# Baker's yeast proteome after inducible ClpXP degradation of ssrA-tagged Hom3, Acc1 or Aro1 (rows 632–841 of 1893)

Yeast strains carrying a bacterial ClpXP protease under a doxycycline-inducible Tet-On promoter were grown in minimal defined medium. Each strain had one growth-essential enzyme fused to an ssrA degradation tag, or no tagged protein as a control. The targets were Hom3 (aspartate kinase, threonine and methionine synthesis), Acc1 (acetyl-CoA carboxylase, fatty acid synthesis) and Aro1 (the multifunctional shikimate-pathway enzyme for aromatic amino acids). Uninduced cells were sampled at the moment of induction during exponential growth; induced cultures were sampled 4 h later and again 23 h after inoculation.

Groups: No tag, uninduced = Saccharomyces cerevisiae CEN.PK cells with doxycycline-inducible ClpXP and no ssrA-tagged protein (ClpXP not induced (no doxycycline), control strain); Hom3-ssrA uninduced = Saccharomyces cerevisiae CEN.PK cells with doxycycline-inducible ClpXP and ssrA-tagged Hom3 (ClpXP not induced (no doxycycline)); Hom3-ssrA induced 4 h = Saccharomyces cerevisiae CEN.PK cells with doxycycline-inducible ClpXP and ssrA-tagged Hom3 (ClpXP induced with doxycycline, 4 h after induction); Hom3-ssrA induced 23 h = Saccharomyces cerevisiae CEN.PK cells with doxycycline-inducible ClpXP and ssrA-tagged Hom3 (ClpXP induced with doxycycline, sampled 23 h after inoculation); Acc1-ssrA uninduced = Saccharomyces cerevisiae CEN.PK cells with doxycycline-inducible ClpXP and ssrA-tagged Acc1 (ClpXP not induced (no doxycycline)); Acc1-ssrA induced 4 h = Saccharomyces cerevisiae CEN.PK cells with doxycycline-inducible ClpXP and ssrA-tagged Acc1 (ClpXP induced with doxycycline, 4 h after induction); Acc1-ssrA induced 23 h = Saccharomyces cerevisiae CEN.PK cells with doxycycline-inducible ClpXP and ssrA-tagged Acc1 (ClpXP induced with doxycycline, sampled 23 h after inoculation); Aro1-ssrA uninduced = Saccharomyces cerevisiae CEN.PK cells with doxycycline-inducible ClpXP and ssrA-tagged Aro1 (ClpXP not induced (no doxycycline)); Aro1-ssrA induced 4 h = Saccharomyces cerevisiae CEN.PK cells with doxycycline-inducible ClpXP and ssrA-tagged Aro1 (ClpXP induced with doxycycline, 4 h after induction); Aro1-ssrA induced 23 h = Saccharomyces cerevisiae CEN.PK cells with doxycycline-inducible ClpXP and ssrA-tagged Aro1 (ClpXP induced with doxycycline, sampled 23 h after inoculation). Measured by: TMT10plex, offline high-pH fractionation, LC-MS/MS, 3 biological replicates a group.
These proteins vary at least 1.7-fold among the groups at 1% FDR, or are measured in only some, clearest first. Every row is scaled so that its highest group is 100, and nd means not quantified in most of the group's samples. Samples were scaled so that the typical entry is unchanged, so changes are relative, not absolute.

symbol	name	No tag, uninduced	Hom3-ssrA uninduced	Hom3-ssrA induced 4 h	Hom3-ssrA induced 23 h	Acc1-ssrA uninduced	Acc1-ssrA induced 4 h	Acc1-ssrA induced 23 h	Aro1-ssrA uninduced	Aro1-ssrA induced 4 h	Aro1-ssrA induced 23 h
ECM3	Protein ECM3	36	40	61	100	36	75	96	39	68	81
MAM3	Protein MAM3	27	30	54	100	23	39	72	26	48	76
NAB2	Nuclear polyadenylated RNA-binding protein NAB2	44	43	54	70	39	54	57	42	55	100
PRX1	Peroxiredoxin PRX1, mitochondrial	65	65	37	46	73	34	78	100	33	45
VBA4	Vacuolar basic amino acid transporter 4	73	69	49	100	71	41	16	71	42	40
IZH2	ADIPOR-like receptor IZH2	25	29	22	27	23	100	53	24	26	24
AFI1	ARF3-interacting protein 1	24	28	49	100	27	39	51	29	94	82
SRO9	RNA-binding protein SRO9	86	35	87	32	100	92	21	60	77	21
MRP4	Small ribosomal subunit protein uS2m	76	78	30	35	100	33	30	98	37	38
MRPL13	Large ribosomal subunit protein mL50	26	22	56	89	24	57	52	18	47	100
RPN11	Ubiquitin carboxyl-terminal hydrolase RPN11	96	75	31	26	100	30	68	84	29	37
YLR363W-A	Uncharacterized protein YLR363W-A	56	38	71	41	59	100	29	48	98	54
PGC1	Phosphatidylglycerol phospholipase C	36	44	66	97	41	52	100	36	62	91
CWH41	Mannosyl-oligosaccharide glucosidase	90	85	31	26	100	32	33	83	29	29
SET1	Histone-lysine N-methyltransferase, H3 lysine-4 specific	41	39	62	71	36	78	100	37	82	80
NNF2	Protein NNF2	35	40	69	91	37	64	77	35	71	100
HMT1	Protein arginine N-methyltransferase 1	29	37	59	52	26	60	100	24	51	46
MAP1	Methionine aminopeptidase 1	98	99	60	38	100	66	50	99	45	22
VBA1	Vacuolar basic amino acid transporter 1	73	77	100	36	61	96	56	60	80	32
FMP42	Protein FMP42	84	99	86	30	73	94	35	73	100	48
ZPR1	Zinc finger chaperone ZPR1	83	100	67	25	82	82	54	71	61	37
EMC10	Endoplasmic reticulum membrane protein complex subunit 10	25	29	59	51	27	79	100	22	54	36
AIM10	Probable proline--tRNA ligase, mitochondrial	100	84	64	24	98	65	39	90	51	39
AOS1	DNA damage tolerance protein RHC31	36	34	67	91	25	69	86	27	64	100
VTI1	t-SNARE VTI1	22	18	44	100	18	45	76	19	45	95
PRE5	Proteasome subunit alpha type-6	31	26	50	76	23	49	40	23	52	100
SAM3	S-adenosylmethionine permease SAM3	46	41	70	100	36	85	53	35	94	42
MSS116	ATP-dependent RNA helicase MSS116, mitochondrial	87	91	51	36	100	52	40	96	46	43
YPL150W	Putative serine/threonine-protein kinase YPL150W	41	44	71	100	37	76	88	39	75	95
ADH3	Alcohol dehydrogenase 3, mitochondrial	41	34	100	26	39	70	40	34	61	44
IST1	Vacuolar protein sorting-associated protein IST1	34	36	63	100	29	59	79	29	55	67
YJR142W	Uncharacterized protein YJR142W	86	98	52	17	98	56	42	100	47	29
PEX11	Peroxisomal membrane protein PMP27	45	45	93	100	35	57	64	42	78	87
SNL1	HSP70 co-chaperone SNL1	17	16	29	66	21	27	41	20	37	100
CDC14	Tyrosine-protein phosphatase CDC14	87	100	56	25	84	65	43	81	67	40
RPT4	26S proteasome subunit RPT4	26	27	54	100	24	55	85	23	46	74
MPP10	U3 small nucleolar RNA-associated protein MPP10	94	100	56	43	100	58	34	99	57	43
VMA2	V-type proton ATPase subunit B	83	72	30	45	100	26	71	95	27	43
RPL5	Large ribosomal subunit protein uL18	71	78	37	47	100	35	39	89	37	40
KRS1	Lysine--tRNA ligase, cytoplasmic	83	81	41	63	100	34	40	100	38	47
ART5	Arrestin-related trafficking adapter 5	40	45	78	100	34	60	70	39	68	53
GND1	6-phosphogluconate dehydrogenase, decarboxylating 1	38	38	55	44	29	45	40	29	53	100
HRK1	Serine/threonine-protein kinase HRK1	40	39	62	100	35	51	54	36	49	96
SMF3	Iron transporter SMF3	29	34	50	87	31	50	47	30	55	100
RCK2	Serine/threonine-protein kinase RCK2	90	93	76	47	100	73	42	99	73	34
BMT2	25S rRNA (adenine(2142)-N(1))-methyltransferase	76	92	55	38	100	60	34	84	46	27
CKA1	Casein kinase II subunit alpha	93	75	30	28	100	29	27	91	31	36
YJR039W	Uncharacterized protein YJR039W	42	41	67	82	31	65	100	27	58	62
RPS24A	Small ribosomal subunit protein eS24A	94	82	39	32	91	41	30	100	40	46
VPS52	Vacuolar protein sorting-associated protein 52	33	35	56	98	37	58	83	34	64	100
RVB1	RuvB-like protein 1	53	57	30	18	58	42	23	63	32	100
GLE1	mRNA export factor GLE1	42	43	80	93	30	81	82	32	65	100
NMD2	Nonsense-mediated mRNA decay protein 2	39	42	72	100	39	60	85	41	70	95
NMA1	Nicotinamide/nicotinic acid mononucleotide adenylyltransferase 1	40	42	97	94	40	85	50	38	89	100
BET2	Geranylgeranyl transferase type-2 subunit beta	63	87	50	24	100	49	65	86	43	33
YMR315W	Uncharacterized protein YMR315W	15	12	15	30	17	15	33	17	13	100
CTK1	CTD kinase subunit alpha	93	100	59	26	94	64	43	94	52	32
CDC9	DNA ligase 1	33	33	65	92	31	70	73	28	75	100
MBF1	Multiprotein-bridging factor 1	55	50	50	57	48	48	31	48	47	100
CPR8	Peptidyl-prolyl cis-trans isomerase CYP8	41	51	82	62	31	60	53	35	100	68
SKG3	Protein SKG3	41	45	74	100	33	71	99	38	76	61
PRE4	Proteasome subunit beta type-7	31	32	59	66	27	59	47	26	58	100
SST2	Protein SST2	53	53	68	42	47	100	69	42	90	37
RSC4	Chromatin structure-remodeling complex subunit RSC4	29	29	61	100	33	58	74	31	69	53
HSP42	Heat shock protein 42	27	29	14	48	25	11	61	41	18	100
MRL1	Mannose 6-phosphate receptor-like protein 1	15	14	35	41	13	39	45	14	83	100
PUF6	Pumilio homology domain family member 6	48	51	75	100	44	70	96	42	70	87
SAP30	Transcriptional regulatory protein SAP30	42	46	82	100	39	80	87	40	84	91
CDC31	Cell division control protein 31	25	28	49	100	23	51	84	23	49	78
SEC13	Protein transport protein SEC13	74	85	30	40	100	25	45	86	36	39
MSL5	Branchpoint-bridging protein	57	53	58	72	33	62	100	34	51	61
VPH1	V-type proton ATPase subunit a, vacuolar isoform	100	100	71	40	98	70	36	100	55	38
BEM1	Bud emergence protein 1	96	95	42	36	100	46	23	86	34	29
SUL2	Sulfate permease 2	78	93	53	71	86	100	48	85	92	31
SKY1	Serine/threonine-protein kinase SKY1	17	20	33	100	17	29	41	17	36	68
CDC3	Cell division control protein 3	68	77	25	22	100	24	27	98	22	23
QCR2	Cytochrome b-c1 complex subunit 2, mitochondrial	42	35	53	100	37	47	60	35	47	82
SFM1	Protein arginine N-methyltransferase SFM1	98	100	42	27	84	30	52	85	40	41
VPS35	Vacuolar protein sorting-associated protein 35	32	35	71	100	31	67	96	30	73	97
ALD4	Potassium-activated aldehyde dehydrogenase, mitochondrial	70	69	32	39	88	30	48	100	29	37
HIS7	Imidazole glycerol phosphate synthase hisHF	36	23	35	100	48	27	55	41	26	64
HSC82	ATP-dependent molecular chaperone HSC82	59	50	22	26	100	21	37	90	21	31
FMP41	Oxaloacetate tautomerase FMP41, mitochondrial	31	25	43	90	31	41	58	32	44	100
NSE4	Non-structural maintenance of chromosome element 4	37	34	73	100	29	61	93	37	65	67
CAB5	Dephospho-CoA kinase CAB5	42	39	64	100	29	58	67	33	64	76
SCP1	Transgelin	100	97	66	23	93	57	37	98	63	22
NST1	Stress response protein NST1	36	28	71	83	36	90	56	35	100	83
CBP4	Assembly factor CBP4	91	72	71	20	100	37	25	92	41	32
SSK2	MAP kinase kinase kinase SSK2	44	56	79	44	44	74	49	52	100	28
CCR4	CCR4-Not complex 3'-5'-exoribonuclease subunit Ccr4	74	75	48	26	84	42	20	93	100	28
ISC1	Inositol phosphosphingolipids phospholipase C	34	36	50	61	34	52	100	34	49	75
BBC1	Myosin tail region-interacting protein MTI1	71	76	47	39	98	46	46	100	43	37
IQG1	Ras GTPase-activating-like protein IQG1	27	32	45	63	26	86	100	24	93	87
PRP19	Pre-mRNA-processing factor 19	98	98	61	34	100	66	47	95	55	44
SHQ1	Protein SHQ1	33	33	70	100	35	61	85	31	67	85
YIP4	Protein YIP4	86	85	26	21	97	26	22	100	21	27
RRP5	rRNA biogenesis protein RRP5	94	96	55	44	100	57	49	95	52	43
SBE22	Protein SBE22	90	91	54	29	87	58	28	100	67	23
LUC7	Protein LUC7	42	41	82	100	44	73	85	41	79	82
SRP21	Signal recognition particle subunit SRP21	54	32	79	52	46	79	50	39	100	69
TIM17	Mitochondrial import inner membrane translocase subunit TIM17	39	48	71	71	34	84	76	36	88	100
RPA190	DNA-directed RNA polymerase I subunit RPA190	89	86	51	39	100	50	42	100	45	43
GGA1	ADP-ribosylation factor-binding protein GGA1	33	33	44	100	38	40	83	42	40	94
ELO3	Fatty acid elongase 3	38	45	71	87	41	69	100	40	69	92
ATF2	Alcohol O-acetyltransferase 2	85	73	49	20	91	47	36	100	43	38
PTC4	Protein phosphatase 2C homolog 4	27	29	68	91	25	69	86	25	57	100
HGH1	Protein HGH1	86	96	51	32	100	48	35	96	50	26
MRPS17	Small ribosomal subunit protein uS17m	87	89	50	26	100	46	30	100	35	32
YPQ1	Vacuolar lysine transporter YPQ1	41	40	29	100	57	27	21	50	31	47
PRP8	Pre-mRNA-splicing factor 8	37	32	47	62	25	40	59	32	47	100
REH1	Cytoplasmic 60S subunit biogenesis factor REH1	84	84	44	14	100	48	56	92	38	36
CCC1	Protein CCC1	73	78	33	34	99	30	31	100	45	33
ATG22	Autophagy-related protein 22	34	44	65	100	37	69	66	44	77	100
NSA1	Ribosome biogenesis protein NSA1	89	79	36	30	100	31	28	100	31	44
LYS20	Homocitrate synthase, cytosolic isozyme	86	68	35	63	100	34	42	92	34	53
DNF1	Phospholipid-transporting ATPase DNF1	48	54	90	100	44	84	96	46	92	82
STB5	Protein STB5	34	38	65	100	35	58	65	35	74	93
IRC24	Benzil reductase ((S)-benzoin forming) IRC24	84	79	28	24	100	27	26	89	37	45
SPP41	Protein SPP41	46	35	64	100	43	62	60	44	75	92
BDH1	(R,R)-butanediol dehydrogenase	70	63	44	22	100	47	32	86	44	40
ORT1	Mitochondrial ornithine transporter 1	40	37	48	73	49	31	42	40	47	100
VID28	GID complex subunit 5	40	42	70	93	36	67	100	40	74	88
HIS1	ATP phosphoribosyltransferase	95	98	61	24	100	61	36	94	72	55
COA6	Cytochrome c oxidase assembly factor 6	89	100	60	35	80	54	33	93	50	30
SNT1	Probable DNA-binding protein SNT1	44	34	74	80	33	86	100	37	76	61
YTA6	Probable 26S proteasome subunit YTA6	94	95	70	51	97	58	36	100	72	56
NCS2	Cytoplasmic tRNA 2-thiolation protein 2	78	66	38	38	100	47	24	82	40	29
YAT2	Carnitine O-acetyltransferase YAT2	40	39	83	100	48	38	25	46	50	100
TOR2	Serine/threonine-protein kinase TOR2	31	37	66	100	32	65	73	34	86	93
PNS1	Protein PNS1	25	27	52	82	44	30	61	41	49	100
DCS1	m7GpppX diphosphatase	100	85	34	23	81	36	34	80	36	59
DDI1	DNA damage-inducible protein 1	36	44	67	63	33	76	100	37	69	89
AVT3	Vacuolar amino acid transporter 3	49	52	88	93	44	96	70	42	97	100
UBP10	Ubiquitin carboxyl-terminal hydrolase 10	97	99	49	44	96	56	41	100	46	34
RDS2	Regulator of drug sensitivity 2	20	30	54	100	19	57	62	26	59	60
SEA4	SEH-associated protein 4	44	46	70	80	43	62	82	43	67	100
SRF1	Regulator of phospholipase D SRF1	25	29	58	100	21	51	75	30	50	68
DEG1	tRNA pseudouridine(38/39) synthase	40	46	78	90	40	78	77	40	81	100
EPL1	Enhancer of polycomb-like protein 1	41	44	74	96	41	80	91	38	89	100
AZF1	Transcription factor AZF1	36	40	77	100	27	56	59	34	65	61
NPR2	Nitrogen permease regulator 2	45	43	69	98	34	86	79	36	95	100
RAD7	DNA repair protein RAD7	32	32	56	100	28	49	60	29	54	87
USA1	U1 SNP1-associating protein 1	42	45	77	89	40	77	100	38	81	83
BST1	GPI inositol-deacylase	26	32	61	97	28	60	100	27	70	72
KRI1	Protein KRI1	59	39	92	100	59	89	74	56	88	91
SYH1	SMY2 homolog 2	92	79	41	36	86	31	38	100	37	35
MAG2	E3 ubiquitin-protein ligase MAG2	33	35	59	54	24	70	100	25	60	51
HFA1	Acetyl-CoA carboxylase, mitochondrial	40	40	66	87	39	68	86	39	80	100
NAT3	N-terminal acetyltransferase B complex catalytic subunit NAT3	89	100	48	28	93	60	36	92	43	25
GDE1	Glycerophosphocholine phosphodiesterase GDE1	30	32	45	100	36	46	79	37	44	94
CSC1	Calcium permeable stress-gated cation channel 1	28	33	62	100	31	65	68	37	71	75
SUB2	ATP-dependent RNA helicase SUB2	100	90	52	32	81	63	45	93	56	39
VID27	Vacuolar import and degradation protein 27	95	97	57	60	100	56	28	99	45	36
NOP58	Nucleolar protein 58	87	74	49	26	93	39	32	100	39	39
YIF1	Protein transport protein YIF1	38	44	74	100	48	56	85	44	84	78
RPL23A	Large ribosomal subunit protein uL14A	92	81	51	20	98	48	30	100	49	40
FUS3	Mitogen-activated protein kinase FUS3	34	30	65	34	26	66	54	30	100	41
ARF1	ADP-ribosylation factor 1	71	80	32	24	100	26	26	84	33	28
LEU5	Mitochondrial carrier protein LEU5	37	38	64	100	37	57	63	36	65	87
CPT1	Cholinephosphotransferase 1	44	51	94	93	42	81	77	43	100	90
GLC3	1,4-alpha-glucan-branching enzyme	68	55	28	44	100	20	27	100	28	29
AVT5	Vacuolar amino acid transporter 5	44	50	86	77	37	86	72	39	100	88
ADP1	Probable ATP-dependent permease	44	45	70	95	44	73	88	46	74	100
HLJ1	Protein HLJ1	36	40	77	76	36	69	100	32	77	42
BIO2	Biotin synthase, mitochondrial	87	75	47	32	100	65	21	87	46	28
SCL1	Proteasome subunit alpha type-1	43	37	63	71	31	55	54	34	59	100
UBX4	UBX domain-containing protein 4	99	91	36	19	100	44	34	100	37	25
CCT4	T-complex protein 1 subunit delta	93	91	43	37	100	40	53	99	39	54
TMA7	Translation machinery-associated protein 7	26	48	100	45	26	63	24	23	63	55
RAD23	UV excision repair protein RAD23	100	99	56	33	97	56	38	90	42	36
TBS1	Uncharacterized transcriptional regulatory protein TBS1	35	41	77	100	38	79	80	38	95	97
SSE2	Heat shock protein homolog SSE2	33	30	39	80	48	33	89	57	36	100
PMC1	Calcium-transporting ATPase 2	37	40	60	90	36	57	100	37	60	66
ESP1	Separin	39	42	58	75	42	84	100	39	95	84
WHI2	Growth regulation protein	89	98	54	49	100	49	32	96	54	35
RPB3	DNA-directed RNA polymerase II subunit RPB3	23	26	48	100	25	44	68	26	49	97
COX11	Cytochrome c oxidase assembly protein COX11, mitochondrial	33	36	64	100	30	64	89	30	61	93
SEC3	Exocyst complex component SEC3	40	42	71	90	32	68	100	35	72	95
ECM21	Protein ECM21	84	86	31	26	98	25	29	100	27	32
HEL2	E3 ubiquitin-protein ligase HEL2	60	100	28	27	73	25	21	70	28	26
IKI3	Elongator complex protein 1	75	68	100	24	65	38	32	71	36	29
SRV2	Adenylyl cyclase-associated protein	79	96	51	32	100	53	51	88	41	64
VMA13	V-type proton ATPase subunit H	78	95	61	24	97	55	38	100	52	47
MSH1	DNA mismatch repair protein MSH1, mitochondrial	47	44	80	100	39	78	83	39	79	67
PRE3	Proteasome subunit beta type-1	33	29	50	59	30	47	50	28	52	100
RER1	Protein RER1	53	54	100	84	41	84	98	42	91	84
CDC5	Cell cycle serine/threonine-protein kinase CDC5/MSD2	33	36	47	90	31	66	100	31	67	82
GSY2	Glycogen [starch] synthase isoform 2	33	33	54	94	33	36	100	49	49	97
YDR131C	F-box protein YDR131C	31	33	62	100	33	54	70	35	64	99
SSE1	Heat shock protein homolog SSE1	73	66	41	38	100	47	59	91	39	62
SAP190	SIT4-associating protein SAP190	31	45	45	65	30	56	100	26	43	57
PKH3	Serine/threonine-protein kinase PKH3	77	87	28	21	98	28	18	100	34	32
HPA3	D-amino-acid N-acetyltransferase HPA3	39	33	68	70	28	61	30	32	68	100
TRM82	tRNA (guanine-N(7)-)-methyltransferase non-catalytic subunit TRM82	100	92	70	18	90	78	44	98	66	39
PAN6	Pantoate--beta-alanine ligase	93	99	39	19	100	47	39	90	38	33
ADE3	C-1-tetrahydrofolate synthase, cytoplasmic	84	85	28	35	97	24	42	100	27	35
HOF1	Cytokinesis protein 2	31	30	31	57	30	54	100	28	55	55
TSC10	3-ketodihydrosphingosine reductase TSC10	100	97	51	34	100	52	26	96	48	33
LHS1	Heat shock protein 70 homolog LHS1	38	41	82	78	32	93	100	36	65	84
OM45	Mitochondrial outer membrane protein OM45	44	33	31	100	53	26	68	85	29	100
PRE7	Proteasome subunit beta type-6	28	25	45	59	22	43	38	22	44	100
YEF3	Elongation factor 3A	97	84	55	39	100	51	49	98	51	53
RAS2	Ras-like protein 2	57	53	35	40	79	19	44	100	23	64
ESA1	Histone acetyltransferase ESA1	39	32	63	100	39	57	60	29	64	94
SAC1	Phosphatidylinositol-3-phosphatase SAC1	81	80	38	46	100	37	50	89	41	56
YPT7	Ypt/Rab-type GTPase YPT7	100	93	43	25	90	27	23	97	29	29
VAC14	Vacuole morphology and inheritance protein 14	46	53	82	93	37	81	91	43	84	100
PHO13	4-nitrophenylphosphatase	66	55	28	35	100	25	61	91	35	40
TCD1	tRNA threonylcarbamoyladenosine dehydratase 1	43	44	63	68	38	64	60	40	67	100
YOR1	Oligomycin resistance ATP-dependent permease YOR1	42	45	73	100	41	67	89	42	66	51